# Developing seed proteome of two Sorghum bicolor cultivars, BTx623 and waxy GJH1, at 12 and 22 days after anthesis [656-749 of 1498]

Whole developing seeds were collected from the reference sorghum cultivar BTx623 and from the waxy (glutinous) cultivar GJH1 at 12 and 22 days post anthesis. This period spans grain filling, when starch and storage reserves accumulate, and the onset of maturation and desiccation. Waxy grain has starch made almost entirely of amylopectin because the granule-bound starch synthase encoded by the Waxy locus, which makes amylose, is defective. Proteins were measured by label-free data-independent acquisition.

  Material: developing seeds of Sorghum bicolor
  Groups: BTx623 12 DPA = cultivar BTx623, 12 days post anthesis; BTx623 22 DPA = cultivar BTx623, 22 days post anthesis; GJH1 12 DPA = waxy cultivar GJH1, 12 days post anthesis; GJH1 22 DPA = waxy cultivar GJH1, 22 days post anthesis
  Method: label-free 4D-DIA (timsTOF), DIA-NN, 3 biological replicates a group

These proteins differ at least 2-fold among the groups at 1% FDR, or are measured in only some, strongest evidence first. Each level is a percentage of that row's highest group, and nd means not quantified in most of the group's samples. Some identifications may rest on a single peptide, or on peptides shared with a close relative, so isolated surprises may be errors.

  SORBI_3003G303900 (4-coumarate--CoA ligase)  BTx623 12 DPA = 100, BTx623 22 DPA = 47, GJH1 12 DPA = 54, GJH1 22 DPA = 39
  SORBI_3008G184100 (Peptidase A1 domain-containing protein)  BTx623 12 DPA = 29, BTx623 22 DPA = 17, GJH1 12 DPA = 39, GJH1 22 DPA = 100
  SORBI_3010G005500 (Ferredoxin--NADP reductase, chloroplastic)  BTx623 12 DPA = 100, BTx623 22 DPA = 48, GJH1 12 DPA = 66, GJH1 22 DPA = 29
  SORBI_3008G135600 (Osmotin-like protein)  BTx623 12 DPA = 35, BTx623 22 DPA = 67, GJH1 12 DPA = 33, GJH1 22 DPA = 100
  SORBI_3004G214000 (adenine phosphoribosyltransferase)  BTx623 12 DPA = 100, BTx623 22 DPA = 50, GJH1 12 DPA = 79, GJH1 22 DPA = 40
  SORBI_3008G021300 (FHA domain-containing protein)  BTx623 12 DPA = 100, BTx623 22 DPA = 38, GJH1 12 DPA = 23, GJH1 22 DPA = nd
  SORBI_3003G085900 (Galactose mutarotase N-terminal barrel domain-containing protein)  BTx623 12 DPA = 100, BTx623 22 DPA = 50, GJH1 12 DPA = 51, GJH1 22 DPA = 34
  SORBI_3008G051000 (Mg-protoporphyrin IX chelatase)  BTx623 12 DPA = 100, BTx623 22 DPA = 46, GJH1 12 DPA = 74, GJH1 22 DPA = 40
  SORBI_3010G077000 (non-specific serine/threonine protein kinase)  BTx623 12 DPA = 28, BTx623 22 DPA = 29, GJH1 12 DPA = 97, GJH1 22 DPA = 100
  SORBI_3006G132500 (chitinase)  BTx623 12 DPA = nd, BTx623 22 DPA = 100, GJH1 12 DPA = 17, GJH1 22 DPA = 42
  SORBI_3006G258300 (cysteine dioxygenase)  BTx623 12 DPA = 35, BTx623 22 DPA = 35, GJH1 12 DPA = 81, GJH1 22 DPA = 100
  SORBI_3009G169000 (pyruvate decarboxylase)  BTx623 12 DPA = 27, BTx623 22 DPA = 62, GJH1 12 DPA = 87, GJH1 22 DPA = 100
  SORBI_3007G217300 (SHSP domain-containing protein)  BTx623 12 DPA = nd, BTx623 22 DPA = 100, GJH1 12 DPA = 31, GJH1 22 DPA = 34
  SORBI_3004G211833 (Cytochrome c oxidase subunit)  BTx623 12 DPA = 100, BTx623 22 DPA = 35, GJH1 12 DPA = 57, GJH1 22 DPA = 24
  SORBI_3002G338100 (Uncharacterized protein)  BTx623 12 DPA = 100, BTx623 22 DPA = 65, GJH1 12 DPA = 65, GJH1 22 DPA = 33
  SORBI_3001G404500 (Gamma-interferon-inducible lysosomal thiol reductase)  BTx623 12 DPA = 43, BTx623 22 DPA = 100, GJH1 12 DPA = 26, GJH1 22 DPA = 53
  SORBI_3003G179500 (Condensin complex subunit 2)  BTx623 12 DPA = 97, BTx623 22 DPA = 53, GJH1 12 DPA = 100, GJH1 22 DPA = 18
  SORBI_3001G410200 (L-ascorbate peroxidase)  BTx623 12 DPA = 85, BTx623 22 DPA = 40, GJH1 12 DPA = 100, GJH1 22 DPA = 42
  SORBI_3003G239500 (Phospholipase A1)  BTx623 12 DPA = 100, BTx623 22 DPA = 37, GJH1 12 DPA = 46, GJH1 22 DPA = 53
  SORBI_3002G274800 (Staygreen protein domain-containing protein)  BTx623 12 DPA = 17, BTx623 22 DPA = 58, GJH1 12 DPA = nd, GJH1 22 DPA = 100
  SORBI_3010G189700 (Peptidase A1 domain-containing protein)  BTx623 12 DPA = 50, BTx623 22 DPA = 100, GJH1 12 DPA = 29, GJH1 22 DPA = 52
  SORBI_3007G164000 (ABC transporter domain-containing protein)  BTx623 12 DPA = 50, BTx623 22 DPA = 100, GJH1 12 DPA = 25, GJH1 22 DPA = 57
  SORBI_3007G030900 (RING-type domain-containing protein)  BTx623 12 DPA = 36, BTx623 22 DPA = 41, GJH1 12 DPA = 91, GJH1 22 DPA = 100
  SORBI_3003G036700 (cytokinin dehydrogenase)  BTx623 12 DPA = 40, BTx623 22 DPA = 53, GJH1 12 DPA = 30, GJH1 22 DPA = 100
  SORBI_3001G362900 (Cytochrome P450)  BTx623 12 DPA = 100, BTx623 22 DPA = 66, GJH1 12 DPA = 46, GJH1 22 DPA = 37
  SORBI_3003G252300 (UspA domain-containing protein)  BTx623 12 DPA = 34, BTx623 22 DPA = 100, GJH1 12 DPA = 37, GJH1 22 DPA = 37
  SORBI_3005G143100 (AB hydrolase-1 domain-containing protein)  BTx623 12 DPA = 80, BTx623 22 DPA = 100, GJH1 12 DPA = 39, GJH1 22 DPA = 43
  SORBI_3009G210700 (Bifunctional inhibitor/plant lipid transfer protein/seed storage helical domain-containing protein)  BTx623 12 DPA = 100, BTx623 22 DPA = 23, GJH1 12 DPA = 17, GJH1 22 DPA = 16
  SORBI_3008G191400 (Glucose/Sorbosone dehydrogenase domain-containing protein)  BTx623 12 DPA = 100, BTx623 22 DPA = nd, GJH1 12 DPA = 18, GJH1 22 DPA = nd
  SORBI_3010G109500 (Cyanobacterial aminoacyl-tRNA synthetase CAAD domain-containing protein)  BTx623 12 DPA = 100, BTx623 22 DPA = 40, GJH1 12 DPA = 58, GJH1 22 DPA = 26
  SORBI_3001G280000 (Serine carboxypeptidase-like 19)  BTx623 12 DPA = 62, BTx623 22 DPA = 100, GJH1 12 DPA = 37, GJH1 22 DPA = 93
  psbH (Photosystem II reaction center protein H)  BTx623 12 DPA = 100, BTx623 22 DPA = 54, GJH1 12 DPA = 40, GJH1 22 DPA = 23
  SORBI_3006G147200 (dCTP pyrophosphatase 1)  BTx623 12 DPA = 100, BTx623 22 DPA = 82, GJH1 12 DPA = 32, GJH1 22 DPA = 27
  SORBI_3001G107100 (Tubulin alpha chain)  BTx623 12 DPA = 72, BTx623 22 DPA = 44, GJH1 12 DPA = 100, GJH1 22 DPA = 69
  SORBI_3008G029300 (CBS domain-containing protein)  BTx623 12 DPA = 33, BTx623 22 DPA = 99, GJH1 12 DPA = 100, GJH1 22 DPA = 77
  SORBI_3001G452200 (Caleosin)  BTx623 12 DPA = 28, BTx623 22 DPA = 48, GJH1 12 DPA = 45, GJH1 22 DPA = 100
  SORBI_3007G200600 (C2H2-type domain-containing protein)  BTx623 12 DPA = 80, BTx623 22 DPA = 100, GJH1 12 DPA = 53, GJH1 22 DPA = 26
  SORBI_3009G101100 (CRAL-TRIO domain-containing protein)  BTx623 12 DPA = 27, BTx623 22 DPA = 27, GJH1 12 DPA = 100, GJH1 22 DPA = 79
  SORBI_3010G273800 (1,4-alpha-glucan branching enzyme)  BTx623 12 DPA = 39, BTx623 22 DPA = 56, GJH1 12 DPA = 44, GJH1 22 DPA = 100
  SORBI_3002G186900 (phosphopyruvate hydratase)  BTx623 12 DPA = 41, BTx623 22 DPA = 52, GJH1 12 DPA = 100, GJH1 22 DPA = 98
  SORBI_3001G304700 (Proline dehydrogenase)  BTx623 12 DPA = 36, BTx623 22 DPA = 100, GJH1 12 DPA = 62, GJH1 22 DPA = 53
  SORBI_3007G069700 (RRM domain-containing protein)  BTx623 12 DPA = 79, BTx623 22 DPA = 100, GJH1 12 DPA = 34, GJH1 22 DPA = 53
  SORBI_3003G247000 (mannan endo-1,4-beta-mannosidase)  BTx623 12 DPA = 32, BTx623 22 DPA = 90, GJH1 12 DPA = 40, GJH1 22 DPA = 100
  SORBI_3009G247900 (Water stress and hypersensitive response domain-containing protein)  BTx623 12 DPA = 40, BTx623 22 DPA = 100, GJH1 12 DPA = 68, GJH1 22 DPA = 90
  SORBI_3001G069800 (Tubulin beta chain)  BTx623 12 DPA = 55, BTx623 22 DPA = 100, GJH1 12 DPA = 27, GJH1 22 DPA = 65
  SORBI_3009G132600 (CW-type domain-containing protein)  BTx623 12 DPA = 100, BTx623 22 DPA = 64, GJH1 12 DPA = 38, GJH1 22 DPA = 27
  SORBI_3002G231600 (Glutathione S-transferase)  BTx623 12 DPA = 65, BTx623 22 DPA = 73, GJH1 12 DPA = 33, GJH1 22 DPA = 100
  atpE (ATP synthase epsilon chain, chloroplastic)  BTx623 12 DPA = 100, BTx623 22 DPA = 45, GJH1 12 DPA = 54, GJH1 22 DPA = 28
  SORBI_3009G208600 (Pistil-specific extensin-like protein)  BTx623 12 DPA = 21, BTx623 22 DPA = 46, GJH1 12 DPA = 55, GJH1 22 DPA = 100
  SORBI_3009G021300 (Dirigent protein)  BTx623 12 DPA = 56, BTx623 22 DPA = 100, GJH1 12 DPA = 36, GJH1 22 DPA = 77
  SORBI_3003G320500 (Phytocyanin domain-containing protein)  BTx623 12 DPA = 26, BTx623 22 DPA = 55, GJH1 12 DPA = 51, GJH1 22 DPA = 100
  SORBI_3002G314800 (L-ascorbate oxidase)  BTx623 12 DPA = 100, BTx623 22 DPA = 23, GJH1 12 DPA = 40, GJH1 22 DPA = 32
  SORBI_3001G248300 (acylaminoacyl-peptidase)  BTx623 12 DPA = 100, BTx623 22 DPA = 81, GJH1 12 DPA = 39, GJH1 22 DPA = 40
  SORBI_3001G502900 (Nicotiana lesion-inducing like)  BTx623 12 DPA = 92, BTx623 22 DPA = 34, GJH1 12 DPA = 100, GJH1 22 DPA = 63
  SORBI_3003G124100 (Uncharacterized protein)  BTx623 12 DPA = 42, BTx623 22 DPA = 37, GJH1 12 DPA = 100, GJH1 22 DPA = 99
  SORBI_3003G017800 (DJ-1/PfpI domain-containing protein)  BTx623 12 DPA = 100, BTx623 22 DPA = 36, GJH1 12 DPA = 49, GJH1 22 DPA = 39
  SORBI_3003G362400 (G10 protein)  BTx623 12 DPA = 100, BTx623 22 DPA = 76, GJH1 12 DPA = 43, GJH1 22 DPA = 26
  SORBI_3009G070800 (Acid phosphatase)  BTx623 12 DPA = 100, BTx623 22 DPA = 36, GJH1 12 DPA = 24, GJH1 22 DPA = nd
  SORBI_3001G186100 (RRM domain-containing protein)  BTx623 12 DPA = 60, BTx623 22 DPA = 100, GJH1 12 DPA = 30, GJH1 22 DPA = 44
  SORBI_3001G050300 (Bifunctional inhibitor/plant lipid transfer protein/seed storage helical domain-containing protein)  BTx623 12 DPA = 100, BTx623 22 DPA = 37, GJH1 12 DPA = 71, GJH1 22 DPA = 28
  SORBI_3003G082600 (EF-hand domain-containing protein)  BTx623 12 DPA = 34, BTx623 22 DPA = 100, GJH1 12 DPA = 35, GJH1 22 DPA = 86
  SORBI_3004G024600 (Lil3 protein)  BTx623 12 DPA = 100, BTx623 22 DPA = 39, GJH1 12 DPA = 59, GJH1 22 DPA = 30
  SORBI_3002G304900 (Ribosomal protein L15)  BTx623 12 DPA = 73, BTx623 22 DPA = 100, GJH1 12 DPA = 84, GJH1 22 DPA = 27
  SORBI_3005G215400 (Bowman-Birk serine protease inhibitors family domain-containing protein)  BTx623 12 DPA = 21, BTx623 22 DPA = 100, GJH1 12 DPA = 80, GJH1 22 DPA = 64
  SORBI_3006G258700 (Ubiquinol oxidase)  BTx623 12 DPA = 56, BTx623 22 DPA = 32, GJH1 12 DPA = 100, GJH1 22 DPA = 77
  SORBI_3002G332200 (PI31 proteasome regulator N-terminal domain-containing protein)  BTx623 12 DPA = 56, BTx623 22 DPA = 100, GJH1 12 DPA = 40, GJH1 22 DPA = 77
  SORBI_3001G452100 (Caleosin)  BTx623 12 DPA = 36, BTx623 22 DPA = 66, GJH1 12 DPA = 53, GJH1 22 DPA = 100
  SORBI_3005G159600 (TPX2 C-terminal domain-containing protein)  BTx623 12 DPA = 66, BTx623 22 DPA = 28, GJH1 12 DPA = 100, GJH1 22 DPA = 75
  SORBI_3003G356500 (Bifunctional inhibitor/plant lipid transfer protein/seed storage helical domain-containing protein)  BTx623 12 DPA = 26, BTx623 22 DPA = 85, GJH1 12 DPA = nd, GJH1 22 DPA = 100
  SORBI_3003G370000 (Photosystem II 22 kDa protein, chloroplastic)  BTx623 12 DPA = 100, BTx623 22 DPA = 59, GJH1 12 DPA = 63, GJH1 22 DPA = 30
  SORBI_3005G181000 (Acyl-coenzyme A oxidase)  BTx623 12 DPA = 39, BTx623 22 DPA = 62, GJH1 12 DPA = 54, GJH1 22 DPA = 100
  SORBI_3008G114300 (Uncharacterized protein)  BTx623 12 DPA = 64, BTx623 22 DPA = 41, GJH1 12 DPA = 100, GJH1 22 DPA = 53
  SORBI_3003G356000 (Delta-1-pyrroline-5-carboxylate synthase)  BTx623 12 DPA = 100, BTx623 22 DPA = 34, GJH1 12 DPA = 55, GJH1 22 DPA = 30
  SORBI_3007G132900 (HMG-Y-related protein A)  BTx623 12 DPA = 100, BTx623 22 DPA = 53, GJH1 12 DPA = 40, GJH1 22 DPA = 30
  SORBI_3003G316300 (Insulin degrading enzyme)  BTx623 12 DPA = 100, BTx623 22 DPA = 34, GJH1 12 DPA = 48, GJH1 22 DPA = 52
  SORBI_3009G161900 (Uncharacterized protein)  BTx623 12 DPA = 68, BTx623 22 DPA = 100, GJH1 12 DPA = 36, GJH1 22 DPA = 68
  SORBI_3002G190300 (Cytochrome P450)  BTx623 12 DPA = 54, BTx623 22 DPA = 81, GJH1 12 DPA = 27, GJH1 22 DPA = 100
  SORBI_3004G340100 (PB1 domain-containing protein)  BTx623 12 DPA = 100, BTx623 22 DPA = 81, GJH1 12 DPA = 45, GJH1 22 DPA = 39
  SORBI_3004G317300 (Uncharacterized protein)  BTx623 12 DPA = 42, BTx623 22 DPA = 76, GJH1 12 DPA = 72, GJH1 22 DPA = 100
  SORBI_3002G273600 (Cytochrome P450)  BTx623 12 DPA = 56, BTx623 22 DPA = 100, GJH1 12 DPA = 30, GJH1 22 DPA = 97
  SORBI_3009G190200 (KOW domain-containing protein)  BTx623 12 DPA = 100, BTx623 22 DPA = 76, GJH1 12 DPA = 79, GJH1 22 DPA = 28
  SORBI_3007G050000 (Tobamovirus multiplication protein 2A)  BTx623 12 DPA = 42, BTx623 22 DPA = 49, GJH1 12 DPA = 82, GJH1 22 DPA = 100
  SORBI_3009G229700 (Photosystem I reaction center subunit VI)  BTx623 12 DPA = 100, BTx623 22 DPA = 33, GJH1 12 DPA = 30, GJH1 22 DPA = nd
  SORBI_3001G096900 (NPH3 domain-containing protein)  BTx623 12 DPA = 34, BTx623 22 DPA = 44, GJH1 12 DPA = 100, GJH1 22 DPA = 81
  SORBI_3006G261700 (DJ-1/PfpI domain-containing protein)  BTx623 12 DPA = 43, BTx623 22 DPA = 100, GJH1 12 DPA = 47, GJH1 22 DPA = 78
  SORBI_3001G403600 (DUF538 family protein)  BTx623 12 DPA = 33, BTx623 22 DPA = 65, GJH1 12 DPA = 56, GJH1 22 DPA = 100
  SORBI_3007G157300 (NAD(P)-binding domain-containing protein)  BTx623 12 DPA = 100, BTx623 22 DPA = 72, GJH1 12 DPA = 48, GJH1 22 DPA = 35
  SORBI_3001G541300 (Bifunctional inhibitor/plant lipid transfer protein/seed storage helical domain-containing protein)  BTx623 12 DPA = 100, BTx623 22 DPA = 64, GJH1 12 DPA = 42, GJH1 22 DPA = 35
  SORBI_3003G250700 (FAS1 domain-containing protein)  BTx623 12 DPA = 100, BTx623 22 DPA = 30, GJH1 12 DPA = 68, GJH1 22 DPA = 37
  SORBI_3002G078500 (Bifunctional inhibitor/plant lipid transfer protein/seed storage helical domain-containing protein)  BTx623 12 DPA = 52, BTx623 22 DPA = 30, GJH1 12 DPA = 40, GJH1 22 DPA = 100
  SORBI_3010G071900 (Probable cinnamyl alcohol dehydrogenase)  BTx623 12 DPA = 32, BTx623 22 DPA = 48, GJH1 12 DPA = 54, GJH1 22 DPA = 100
  SORBI_3004G190600 (Uncharacterized protein)  BTx623 12 DPA = 100, BTx623 22 DPA = 65, GJH1 12 DPA = 76, GJH1 22 DPA = 41
  SORBI_3001G465100 (AB hydrolase-1 domain-containing protein)  BTx623 12 DPA = 100, BTx623 22 DPA = 76, GJH1 12 DPA = 46, GJH1 22 DPA = 38
  SORBI_3004G037200 (Terpene cyclase/mutase family member)  BTx623 12 DPA = 76, BTx623 22 DPA = 38, GJH1 12 DPA = 100, GJH1 22 DPA = 53